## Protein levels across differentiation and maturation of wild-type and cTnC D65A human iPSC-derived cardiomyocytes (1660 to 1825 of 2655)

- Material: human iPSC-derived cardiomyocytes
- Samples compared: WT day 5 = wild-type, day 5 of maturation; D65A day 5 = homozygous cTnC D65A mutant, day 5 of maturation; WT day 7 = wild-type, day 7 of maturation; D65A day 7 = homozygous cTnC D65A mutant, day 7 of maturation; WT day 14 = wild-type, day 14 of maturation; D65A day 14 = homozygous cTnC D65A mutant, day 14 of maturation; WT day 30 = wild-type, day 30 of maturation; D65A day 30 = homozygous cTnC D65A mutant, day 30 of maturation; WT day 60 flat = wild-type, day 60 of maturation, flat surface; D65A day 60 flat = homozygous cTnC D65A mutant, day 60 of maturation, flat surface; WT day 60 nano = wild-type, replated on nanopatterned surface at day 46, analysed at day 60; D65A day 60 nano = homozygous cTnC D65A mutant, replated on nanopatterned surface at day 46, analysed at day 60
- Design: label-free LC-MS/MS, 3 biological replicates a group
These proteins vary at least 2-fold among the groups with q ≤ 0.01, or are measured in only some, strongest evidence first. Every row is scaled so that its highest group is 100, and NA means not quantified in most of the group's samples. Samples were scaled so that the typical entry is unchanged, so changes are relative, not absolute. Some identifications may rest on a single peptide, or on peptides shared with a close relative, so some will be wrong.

symbol	description	WT day 5	D65A day 5	WT day 7	D65A day 7	WT day 14	D65A day 14	WT day 30	D65A day 30	WT day 60 flat	D65A day 60 flat	WT day 60 nano	D65A day 60 nano
MAPK14	Mitogen-activated protein kinase 14	32	34	43	40	59	85	66	100	84	97	75	75
GREB1	Protein GREB1	100	83	NA	20	NA	87	16	15	29	NA	17	11
DDX27	Probable ATP-dependent RNA helicase DDX27	100	71	76	62	58	51	32	20	31	21	13	16
RSL1D1	Ribosomal L1 domain-containing protein 1	92	100	91	99	67	72	32	46	25	40	31	26
ING2	Inhibitor of growth protein 2	40	36	100	20	14	18	14	43	11	16	16	9
GALNS	N-acetylgalactosamine-6-sulfatase	26	18	34	36	35	55	84	100	42	55	54	60
ARHGEF12	Rho guanine nucleotide exchange factor 12	21	9	11	95	56	84	46	63	80	66	64	100
ZNF219	Zinc finger protein 219	50	41	100	21	25	33	NA	9	NA	10	9	13
CWC22	Pre-mRNA-splicing factor CWC22 homolog	78	100	93	84	68	77	32	42	43	60	35	23
PMPCA	Mitochondrial-processing peptidase subunit alpha	31	28	26	24	61	94	75	60	87	54	87	100
ASPH	Aspartyl/asparaginyl beta-hydroxylase	26	24	44	28	100	95	69	77	61	55	42	26
RAB5B	Ras-related protein Rab-5B	28	37	27	47	64	80	60	54	100	81	64	82
SMCHD1	Structural maintenance of chromosomes flexible hinge domain-containing protein 1	50	96	33	100	49	21	15	15	33	33	12	19
SMC3	Structural maintenance of chromosomes protein 3	86	100	79	83	59	45	36	37	43	37	21	22
GPKOW	G-patch domain and KOW motifs-containing protein	27	100	44	34	24	21	36	21	25	18	11	21
LAMB1	Laminin subunit beta-1	32	20	30	23	100	55	76	17	40	28	47	32
MBLAC2	Acyl-coenzyme A thioesterase MBLAC2	31	15	11	22	74	29	28	80	83	100	55	68
TRMT1L	tRNA (guanine(27)-N(2))-dimethyltransferase	93	88	100	81	55	52	34	67	33	47	41	21
PSMG2	Proteasome assembly chaperone 2	100	52	60	40	45	28	32	33	21	30	27	24
PLXNA3	Plexin-A3	13	14	14	13	18	50	19	31	26	100	49	46
EHD1	EH domain-containing protein 1	26	27	28	37	52	63	99	64	100	51	100	84
ERBB2	Receptor protein-tyrosine kinase	26	20	19	28	30	42	100	47	81	56	52	64
GHITM	Growth hormone-inducible transmembrane protein	32	17	11	NA	40	83	30	69	64	41	100	72
SRSF4	Serine/arginine-rich-splicing factor 4	87	80	98	65	100	87	22	23	20	25	32	35
CRYBG3	Very large A-kinase anchor protein	31	21	31	42	60	100	41	54	9	61	31	18
TIMM21	Mitochondrial import inner membrane translocase subunit Tim21	30	15	30	19	50	40	73	84	94	72	100	59
MAIP1	m-AAA protease-interacting protein 1, mitochondrial	33	19	25	37	62	54	70	52	85	62	92	100
IGF2BP3	Insulin-like growth factor 2 mRNA-binding protein 3	77	100	59	87	64	40	52	29	22	19	23	24
COMMD3	COMM domain-containing protein 3	23	26	31	28	34	35	100	52	57	19	60	49
NOC4L	Nucleolar complex protein 4 homolog	79	84	83	100	69	25	26	39	10	32	18	16
NDUFS2	NADH dehydrogenase [ubiquinone] iron-sulfur protein 2, mitochondrial	23	23	29	30	42	58	76	94	99	58	100	77
AGMAT	Guanidino acid hydrolase, mitochondrial	14	7	37	10	100	NA	NA	NA	NA	NA	NA	NA
SCRN1	Secernin-1	36	29	41	40	78	55	100	84	94	89	95	91
ROBO1	Roundabout homolog 1	100	21	66	NA	31	30	13	22	41	61	19	93
MASP1	Mannan-binding lectin serine protease 1	NA	NA	8	19	59	44	100	54	40	52	64	91
PTER	N-acetyltaurine hydrolase	38	28	33	26	51	52	100	84	90	67	69	71
TMEM262	Transmembrane protein 262	NA	NA	NA	NA	NA	NA	63	11	60	15	100	66
MIER1	Mesoderm induction early response protein 1	91	100	38	98	62	20	24	11	21	13	NA	18
CBX2	Chromobox protein homolog 2	62	52	100	NA	29	51	NA	NA	10	NA	21	NA
NT5DC3	5'-nucleotidase domain-containing protein 3	46	25	45	33	70	46	11	30	23	75	72	100
SPRYD4	SPRY domain-containing protein 4	19	19	22	16	41	42	55	66	100	75	84	59
HMOX1	Heme oxygenase 1	44	11	100	NA	36	13	NA	NA	NA	NA	13	NA
CCAR1	Cell division cycle and apoptosis regulator protein 1	54	100	70	73	49	29	28	25	20	19	32	22
PLPP3	Phospholipid phosphatase 3	76	100	36	NA	25	50	NA	NA	NA	8	34	NA
DSTN	Destrin	18	15	48	23	33	56	89	100	86	87	95	70
CST3	Cystatin-C	18	15	100	23	19	22	NA	13	NA	11	24	22
H3C15	Histone H3.2	74	31	94	63	100	77	15	25	33	87	16	15
DNAI4	Dynein axonemal intermediate chain 4	13	15	18	41	44	41	37	21	19	93	35	100
GSE1	Genetic suppressor element 1	100	72	57	74	45	44	42	30	18	35	20	11
ZNF740	Zinc finger protein 740	36	100	39	33	28	19	NA	9	NA	24	51	NA
NEU1	Sialidase-1	69	43	51	33	25	13	26	45	15	13	60	100
TBC1D8	TBC1 domain family member 8	NA	NA	NA	NA	14	NA	67	28	100	57	37	65
DBR1	Lariat debranching enzyme	78	100	40	49	31	17	14	10	14	20	12	15
ACADL	Long-chain specific acyl-CoA dehydrogenase, mitochondrial	NA	14	12	18	36	100	34	44	95	85	90	40
INPP1	Inositol polyphosphate 1-phosphatase	17	14	35	33	28	60	30	64	57	62	44	100
IFT172	Intraflagellar transport protein 172 homolog	100	87	89	67	42	62	24	74	14	17	53	19
ZCCHC3	Zinc finger CCHC domain-containing protein 3	96	100	58	75	41	65	11	38	24	60	16	20
NDUFA6	Complex I-B14	22	14	30	19	24	42	67	57	65	51	100	84
TSC22D4	TSC22 domain family protein 4	17	22	14	25	17	24	100	65	97	25	37	40
DKC1	H/ACA ribonucleoprotein complex subunit DKC1	100	92	80	92	63	60	24	34	36	40	15	24
SSBP2	Single-stranded DNA-binding protein 2	72	100	69	95	47	40	26	29	35	39	41	25
SDHD	Succinate dehydrogenase [ubiquinone] cytochrome b small subunit, mitochondrial	15	10	NA	22	47	56	42	54	NA	100	44	49
RAVER1	Ribonucleoprotein PTB-binding 1	83	87	100	98	73	93	23	30	30	25	19	18
ILF3	Interleukin enhancer-binding factor 3	91	100	66	84	60	39	41	28	33	38	24	35
ETV6	Transcription factor ETV6	31	100	NA	10	NA	NA	NA	9	NA	NA	NA	NA
METTL13	eEF1A lysine and N-terminal methyltransferase	100	76	87	50	33	59	13	16	17	28	8	12
CELF2	CUGBP Elav-like family member 2	50	50	38	62	24	59	99	100	75	71	66	89
SLC25A5	ADP/ATP translocase 2	16	28	17	39	48	67	56	62	100	70	85	76
MANEA	Glycoprotein endo-alpha-1,2-mannosidase	100	49	78	18	31	27	74	9	60	49	15	31
F5H5P2	2-oxoisovalerate dehydrogenase subunit alpha	13	39	20	32	32	44	35	36	100	30	46	67
EZR	Ezrin	33	26	48	35	54	64	100	89	95	58	92	74
UBR1	E3 ubiquitin-protein ligase UBR1	50	26	29	20	33	60	100	66	95	77	75	87
ZNF687	Zinc finger protein 687	84	89	57	47	70	100	NA	15	NA	67	NA	17
BRD3	Bromodomain-containing protein 3	100	69	29	54	22	49	39	57	16	28	34	10
LONP1	Lon protease homolog, mitochondrial	27	24	30	26	53	72	71	53	100	73	88	71
EXOSC2	Exosome complex component RRP4	100	72	89	69	60	41	28	30	23	24	40	28
SNRPA1	U2 small nuclear ribonucleoprotein A'	65	100	93	87	79	24	46	55	24	18	41	32
HAAO	3-hydroxyanthranilate 3,4-dioxygenase	38	33	61	46	100	57	11	13	NA	24	33	16
ATR	Serine/threonine-protein kinase ATR	100	96	94	24	63	56	24	37	9	20	NA	14
AP2A2	AP-2 complex subunit alpha-2	37	26	55	38	55	75	54	93	57	100	66	56
LRRFIP2	Leucine-rich repeat flightless-interacting protein 2	25	42	19	52	61	72	56	48	100	63	73	74
RPF2	Ribosome production factor 2 homolog	100	70	97	63	55	63	20	42	24	37	35	24
DNAJC11	DnaJ homolog subfamily C member 11	32	25	45	30	45	63	65	68	100	78	63	77
RBM25	RNA-binding protein 25	68	88	100	86	70	52	29	55	26	34	44	35
SUZ12	Polycomb protein SUZ12	89	95	63	100	35	26	27	29	24	21	18	21
EDF1	Endothelial differentiation-related factor 1	42	100	68	47	31	14	29	18	16	23	21	22
FARP1	FERM, ARHGEF and pleckstrin domain-containing protein 1	36	20	46	36	65	58	58	55	66	100	56	72
FUT7	Alpha-(1,3)-fucosyltransferase 7	8	11	38	17	42	NA	100	NA	65	NA	NA	NA
ZC3HC1	Zinc finger C3HC-type protein 1	75	100	99	73	49	30	41	37	16	36	31	19
SELENOH	Selenoprotein H	22	9	71	71	100	85	68	79	35	46	32	34
UTP15	U3 small nucleolar RNA-associated protein 15 homolog	100	49	90	68	36	17	27	20	18	19	16	19
MYO1E	Unconventional myosin-Ie	19	NA	20	NA	62	100	36	64	71	99	74	77
ADAM9	Disintegrin and metalloproteinase domain-containing protein 9	19	14	62	31	100	49	54	34	33	48	76	41
FDXR	NADPH:adrenodoxin oxidoreductase, mitochondrial	37	25	40	27	90	100	67	55	73	45	97	71
SPATS2L	SPATS2-like protein	34	16	79	37	100	43	55	30	31	31	73	35
B3GAT3	Galactosylgalactosylxylosylprotein 3-beta-glucuronosyltransferase	28	23	49	36	72	100	9	37	14	41	10	72
SPNS1	Protein spinster homolog 1	42	57	22	23	23	18	9	47	19	100	64	23
RRM1	Ribonucleoside-diphosphate reductase large subunit	100	92	91	65	64	49	47	46	38	42	37	33
SF3A1	Splicing factor 3A subunit 1	100	83	78	65	60	41	50	44	37	39	34	28
PSTPIP2	Proline-serine-threonine phosphatase-interacting protein 2	100	92	82	89	71	18	34	23	30	26	19	28
ANXA4	Annexin A4	32	27	39	30	100	61	85	65	77	72	82	63
SCRN2	Secernin-2	31	25	30	17	57	58	91	58	100	51	59	57
SH3BGRL	Adapter SH3BGRL	14	24	20	13	24	58	63	82	61	100	56	91
SPINK5	Serine protease inhibitor Kazal-type 5	100	67	78	60	58	17	37	31	34	31	28	43
PHYHD1	Phytanoyl-CoA dioxygenase domain-containing protein 1	21	45	23	26	30	23	95	37	100	27	54	53
DHX37	Probable ATP-dependent RNA helicase DHX37	100	75	54	75	47	19	15	21	25	27	13	16
HSD17B10	3-hydroxyacyl-CoA dehydrogenase type-2	26	37	32	39	41	84	46	59	100	68	77	68
ALDH3A2	Aldehyde dehydrogenase family 3 member A2	32	20	19	25	47	36	100	38	70	35	48	36
MYB	Transcriptional activator Myb	30	100	19	43	40	23	9	16	17	23	15	30
GSR	Glutathione reductase, mitochondrial	38	34	37	36	58	57	87	80	100	88	84	100
GMPS	GMP synthase [glutamine-hydrolyzing]	44	50	44	52	35	34	30	21	100	23	24	20
PNPO	Pyridoxine-5'-phosphate oxidase	18	51	25	29	38	48	100	67	88	20	46	79
SSH1	Protein phosphatase Slingshot homolog 1	25	21	21	25	41	62	52	72	60	100	47	79
ERICH1	Glutamate-rich protein 1	100	63	98	40	37	37	26	49	14	41	31	20
AKR1C1	Aldo-keto reductase family 1 member C1	20	21	56	50	70	51	34	43	26	75	39	100
NUP85	Nuclear pore complex protein Nup85	60	55	100	47	56	37	15	39	17	20	39	12
NDUFAB1	Acyl carrier protein	15	19	11	19	28	31	86	57	87	34	49	100
U2AF2	Splicing factor U2AF 65 kDa subunit	38	100	41	76	53	39	11	29	28	23	14	25
TIAL1	Nucleolysin TIAR	17	20	15	19	34	36	30	29	55	100	33	21
TSC22D2	TSC22 domain family protein 2	14	23	10	23	9	17	77	41	100	21	26	36
NUP35	Nucleoporin NUP35	92	56	100	64	73	68	23	27	35	37	25	23
FTH1	Ferritin	74	100	53	74	68	23	30	40	44	12	82	53
NDUFAF5	Arginine-hydroxylase NDUFAF5, mitochondrial	12	NA	NA	NA	21	77	39	31	80	100	89	84
SEC22B	Vesicle-trafficking protein SEC22b	34	29	42	37	68	53	92	78	77	100	85	95
IGF2BP1	Insulin-like growth factor 2 mRNA-binding protein 1	84	100	84	82	68	82	49	46	29	19	29	22
CDK13	Cyclin-dependent kinase 13	72	100	64	69	41	38	NA	16	25	23	NA	11
COL4A6	Collagen alpha-6(IV) chain	18	16	34	16	100	82	77	52	79	65	50	23
DNAJC13	DnaJ homolog subfamily C member 13	15	44	24	37	51	54	60	100	77	91	65	82
XAB2	Pre-mRNA-splicing factor SYF1	64	44	97	69	100	90	32	39	63	97	22	15
SCARB2	Lysosome membrane protein 2	19	21	32	23	63	52	54	68	62	100	68	84
CHCHD3	MICOS complex subunit MIC19	29	32	24	20	35	43	59	43	100	34	61	61
IRF6	Interferon regulatory factor 6	26	11	33	13	49	39	64	67	100	56	50	41
CAPNS1	Calpain small subunit 1	27	18	31	25	34	52	71	65	60	78	96	100
NAMPT	Nicotinamide phosphoribosyltransferase	92	100	90	70	67	48	66	48	46	25	55	55
ITGB5	Integrin beta-5	31	24	39	37	45	39	37	47	37	79	52	100
SPARC	SPARC	20	47	21	89	41	15	15	14	23	100	16	53
TBC1D17	TBC1 domain family member 17	18	15	25	21	27	36	65	63	71	50	100	88
HSP90AB1	Heat shock protein HSP 90-beta	66	100	54	96	45	31	39	28	39	28	38	38
USP48	Ubiquitin carboxyl-terminal hydrolase 48	96	59	96	59	100	69	25	69	16	68	45	45
FAM76B	Protein FAM76B	98	100	70	98	48	26	15	26	15	30	15	NA
TSFM	Elongation factor Ts, mitochondrial	37	31	31	38	39	70	69	41	100	47	68	73
LMAN2L	VIP36-like protein	42	29	48	39	65	72	87	77	100	70	84	67
COX7A2	Cytochrome c oxidase subunit 7A2, mitochondrial	12	10	9	22	20	46	61	53	49	54	100	62
ZC3H15	Zinc finger CCCH domain-containing protein 15	49	100	36	69	29	21	36	34	23	16	30	49
GALE	UDP-glucose 4-epimerase	39	17	28	31	65	63	100	69	47	33	56	30
BPTF	Nucleosome-remodeling factor subunit BPTF	100	59	63	29	32	12	31	15	21	10	11	10
CSE1L	Exportin-2	78	88	100	78	55	46	36	41	35	40	43	34
DCTN6	Dynactin subunit 6	34	45	43	44	50	59	97	97	73	76	97	100
DYNC1LI1	Cytoplasmic dynein 1 light intermediate chain 1	17	24	33	31	23	30	84	59	100	48	58	62
NPTN	Neuroplastin	11	27	11	36	29	34	39	31	100	61	41	54
PPIH	Peptidyl-prolyl cis-trans isomerase	25	100	41	58	19	28	13	19	21	23	20	26
STAU2	Double-stranded RNA-binding protein Staufen homolog 2	NA	100	NA	21	3	39	15	20	47	12	13	52
SCFD1	Sec1 family domain-containing protein 1	28	20	19	29	33	14	57	24	100	32	37	45
NLN	Neurolysin, mitochondrial	100	72	80	69	69	43	100	39	21	30	19	34
NELFE	Negative elongation factor E	69	100	52	72	48	26	29	20	14	25	14	26
GPR89B	Golgi pH regulator B	NA	19	15	13	20	24	100	38	75	45	55	45
ZNF720	Putative protein ZNF720	NA	NA	NA	11	NA	6	18	9	100	15	13	22
TOM1L1	TOM1-like protein 1	72	40	89	54	100	73	27	18	24	48	19	24
ACOX1	Peroxisomal acyl-coenzyme A oxidase 1	25	19	35	36	53	63	37	50	59	64	43	100
ABHD10	Palmitoyl-protein thioesterase ABHD10, mitochondrial	24	34	30	29	41	65	43	56	100	82	79	81
HOOK1	Protein Hook homolog 1	47	25	76	15	100	66	95	78	88	62	96	59
EHD3	EH domain-containing protein 3	23	14	35	13	30	27	49	40	41	43	96	100
ZBED1	E3 SUMO-protein ligase ZBED1	75	67	100	66	40	42	23	27	24	25	24	22
DSG2	Desmoglein-2	54	100	41	57	44	49	79	48	34	15	39	27
SMARCA5	SWI/SNF-related matrix-associated actin-dependent regulator of chromatin subfamily A member 5	99	100	91	93	60	46	30	33	21	51	22	21
HMGN5	High mobility group nucleosome-binding domain-containing protein 5	32	100	23	24	34	16	40	52	35	14	40	27